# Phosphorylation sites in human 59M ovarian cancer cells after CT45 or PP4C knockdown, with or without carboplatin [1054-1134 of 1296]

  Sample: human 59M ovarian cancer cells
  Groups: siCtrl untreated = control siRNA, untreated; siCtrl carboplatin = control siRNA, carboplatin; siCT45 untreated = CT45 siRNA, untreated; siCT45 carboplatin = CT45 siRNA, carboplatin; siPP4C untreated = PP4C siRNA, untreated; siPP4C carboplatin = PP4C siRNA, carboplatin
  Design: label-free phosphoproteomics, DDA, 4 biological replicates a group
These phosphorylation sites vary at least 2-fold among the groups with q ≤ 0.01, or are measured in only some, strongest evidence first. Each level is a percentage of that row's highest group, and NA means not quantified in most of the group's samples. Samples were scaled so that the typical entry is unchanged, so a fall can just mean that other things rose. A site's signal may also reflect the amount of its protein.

| symbol | site | protein id | siCtrl untreated | siCtrl carboplatin | siCT45 untreated | siCT45 carboplatin | siPP4C untreated | siPP4C carboplatin |
| --- | --- | --- | --- | --- | --- | --- | --- | --- |
| HECW2 | S1042 | Q9P2P5 | 100 | 83 | 49 | 48 | 90 | 63 |
| MAP1B | S2211 | P46821 | 47 | 44 | 76 | 100 | 72 | 66 |
| RAB11FIP5 | S523 | Q9BXF6 | 45 | 44 | 70 | 49 | 100 | 89 |
| PCM1 | T79 | Q15154 | 67 | 41 | 100 | NA | 72 | 65 |
| DNMT3B | S98 and/or S100 | Q9UBC3 | 94 | 46 | 100 | 51 | 62 | 45 |
| KRT8 | S274 | P05787 | 100 | 89 | 42 | 45 | 60 | 53 |
| DPYSL2 | S518 | Q16555 | 42 | 43 | 56 | 56 | 75 | 100 |
| TOR1AIP1 | S154 | Q5JTV8 | 48 | 41 | 100 | 76 | 64 | 60 |
| SHROOM3 | S910 and/or S913 | Q8TF72 | 41 | 55 | 100 | 75 | 48 | 48 |
| BAP1 | S583 | Q92560 | 43 | NA | 100 | 62 | 50 | 42 |
| ITPR3 | S1832 | Q14573 | 73 | 100 | 40 | 39 | 45 | 55 |
| NFIB | S333 | O00712 | 39 | NA | 98 | NA | 100 | 85 |
| PDCD6IP | T738 | Q8WUM4 | 50 | 39 | 81 | 100 | 53 | 100 |
| TJP1 | S175 | Q07157 | 47 | 46 | 63 | 100 | 76 | 70 |
| KLC4 | S590 | Q9NSK0 | 100 | 97 | 79 | 57 | 44 | 49 |
| SPTBN1 | S2102 | Q01082 | 87 | 100 | 45 | 48 | 81 | 68 |
| TNS1 | S1497 | Q9HBL0 | 40 | 66 | 66 | NA | NA | 100 |
| PHF10 | S297 and/or S301 | Q8WUB8 | 82 | 100 | 42 | 77 | 47 | 52 |
| GTSE1 | S707 | Q9NYZ3 | 44 | 77 | 84 | 81 | 63 | 100 |
| RACGAP1 | S615 | Q9H0H5 | 42 | 64 | 65 | NA | 49 | 100 |
| PPFIBP1 | S364 | Q86W92 | 64 | 100 | 39 | NA | 85 | NA |
| PLEKHA2 | S184 | Q9HB19 | 78 | 100 | 40 | 60 | 59 | 70 |
| MUS81 | S95 | Q96NY9 | 46 | 60 | NA | 71 | 74 | 100 |
| PTPN12 | T578 | Q05209 | 100 | 78 | 70 | 62 | 40 | 41 |
| TNIK | S600 | Q9UKE5 | 100 | 58 | 45 | NA | 60 | NA |
| ZMYM3 | S172 | Q14202 | 38 | 43 | 76 | 100 | 54 | 58 |
| RFC1 | S71 | P35251 | 46 | 67 | 76 | 90 | 70 | 100 |
| GFPT1 | S261 | Q06210 | 75 | 89 | 44 | 59 | 100 | 97 |
| LIG1 | T195 | P18858 | 41 | 55 | NA | 64 | 70 | 100 |
| SPEN | T1633 and/or S1636 | Q96T58 | 64 | 56 | 46 | 58 | 100 | 90 |
| BAIAP2L1 | T276 | Q9UHR4 | NA | 100 | NA | 55 | 42 | 48 |
| NUSAP1 | S352 | Q9BXS6 | 53 | 43 | 100 | NA | 65 | 58 |
| THRAP3 | S248 | Q9Y2W1 | 74 | 100 | 70 | 41 | 85 | 70 |
| CDK11B | S752 | P21127 | 49 | 60 | 40 | 100 | 66 | 69 |
| RFC1 | S69 | P35251 | 46 | 67 | 76 | 90 | 70 | 100 |
| BASP1 | S164 | P80723 | 100 | 77 | 71 | 43 | 84 | 61 |
| PAPOLA | S545 | P51003 | 100 | 81 | 97 | NA | 72 | 44 |
| LMO7 | S1593 | Q8WWI1 | 43 | 41 | 95 | 100 | 77 | 55 |
| PCF11 | S511 | O94913 | 84 | 45 | 70 | 48 | 100 | 50 |
| H1-10 | S31 | Q92522 | 100 | 73 | 56 | 41 | 82 | 63 |
| TPR | S2048 | P12270 | 41 | 44 | 57 | NA | 100 | 76 |
| CPSF7 | T203 | Q8N684 | 69 | 74 | 49 | 43 | 100 | 72 |
| LMNA | S395 | P02545 | 63 | 60 | 83 | 39 | 100 | 69 |
| MACF1 | S7497 | H3BPE1 | 44 | 83 | 41 | 100 | NA | 75 |
| MPRIP | S289 | Q6WCQ1 | 63 | 44 | 68 | 100 | 55 | 49 |
| FOXK2 | S170 | Q01167 | 100 | 79 | 96 | 48 | 81 | 76 |
| CDK13 | S400 | Q14004 | 42 | 40 | 73 | 100 | 63 | NA |
| AKAP13 | S1945 | Q12802 | 69 | 98 | 49 | 100 | 83 | 91 |
| SRRM2 | S2581 | Q9UQ35 | 59 | 100 | 39 | 39 | 52 | 47 |
| CHD3 | S1601 | Q12873 | 60 | 88 | 43 | 87 | 100 | 85 |
| ZMYM4 | S122 | Q5VZL5 | 67 | 59 | 100 | 41 | 64 | 52 |
| SNX16 | S29 | P57768 | 100 | 89 | 86 | 66 | 48 | 59 |
| PAXBP1 | S262 | Q9Y5B6 | 80 | 100 | 62 | 39 | 76 | 72 |
| CHAMP1 | S459 | Q96JM3 | 91 | 77 | 71 | 41 | 100 | 79 |
| RRAD | S301 | P55042 | 81 | 100 | 43 | 67 | 66 | 87 |
| BUD13 | S184 | Q9BRD0 | 67 | 40 | 64 | 81 | NA | 100 |
| RBBP6 | S1328 | Q7Z6E9 | 100 | 88 | 47 | 55 | 95 | 80 |
| CCDC88A | S1583 and/or S1587 | Q3V6T2 | 100 | 93 | 90 | 90 | 53 | 39 |
| CIC | S1082 | Q96RK0 | 100 | 89 | 55 | 40 | 82 | 64 |
| MICALL1 | S484 | Q8N3F8 | 43 | 54 | 52 | 53 | 96 | 100 |
| GJA1 | S372 and/or S373 | P17302 | 42 | 42 | 100 | NA | 48 | 68 |
| CADPS2 | S56 | Q86UW7 | 62 | 47 | 100 | 81 | 55 | 45 |
| SSBP4 | S342 | Q9BWG4 | 93 | 100 | 47 | NA | 91 | 57 |
| BRD2 | S298 and/or S301 | P25440 | 50 | 43 | 81 | 100 | 54 | 68 |
| HOOK3 | S707 | Q86VS8 | 100 | 61 | 70 | 49 | 79 | 64 |
| TNIP1 | S284 | Q15025 | 91 | 100 | NA | NA | 43 | NA |
| PI4K2A | S468 | Q9BTU6 | 64 | 57 | 100 | 68 | NA | 48 |
| RBMX | S88 | P38159 | 83 | 96 | 54 | 42 | 100 | 60 |
| ZC3H15 | S381 | Q8WU90 | 40 | NA | 45 | 100 | 48 | NA |
| SH3KBP1 | S230 | Q96B97 | 100 | 97 | 45 | 69 | 84 | 56 |
| ESYT2 | S743 | A0FGR8 | 68 | 46 | 100 | NA | 76 | 71 |
| SRP72 | S621 | O76094 | 46 | 61 | 77 | 100 | 62 | 73 |
| ANK2 | S901 | Q01484 | 46 | 56 | 95 | 82 | 100 | 82 |
| SMARCC2 | S286 | Q8TAQ2 | 95 | 47 | 96 | 61 | 100 | 71 |
| GNAS | S352 | P63092 | 100 | 94 | 77 | 61 | 82 | 43 |
| HDGFL2 | S369 | Q7Z4V5 | 70 | 40 | 100 | 56 | 51 | 59 |
| CDC23 | S588 and/or T596 | Q9UJX2 | 51 | 44 | 100 | 78 | 96 | 82 |
| USP5 | S783 | P45974 | 45 | NA | 41 | NA | 100 | 65 |
| ATAD2 | S337 | Q6PL18 | 75 | 45 | 100 | 50 | 75 | 44 |
| RANBP2/RGPD4 | S2280 | P49792 | 50 | 55 | 69 | 70 | 62 | 100 |
| MED1 | S774 | Q15648 | 66 | 88 | 43 | 100 | 62 | 78 |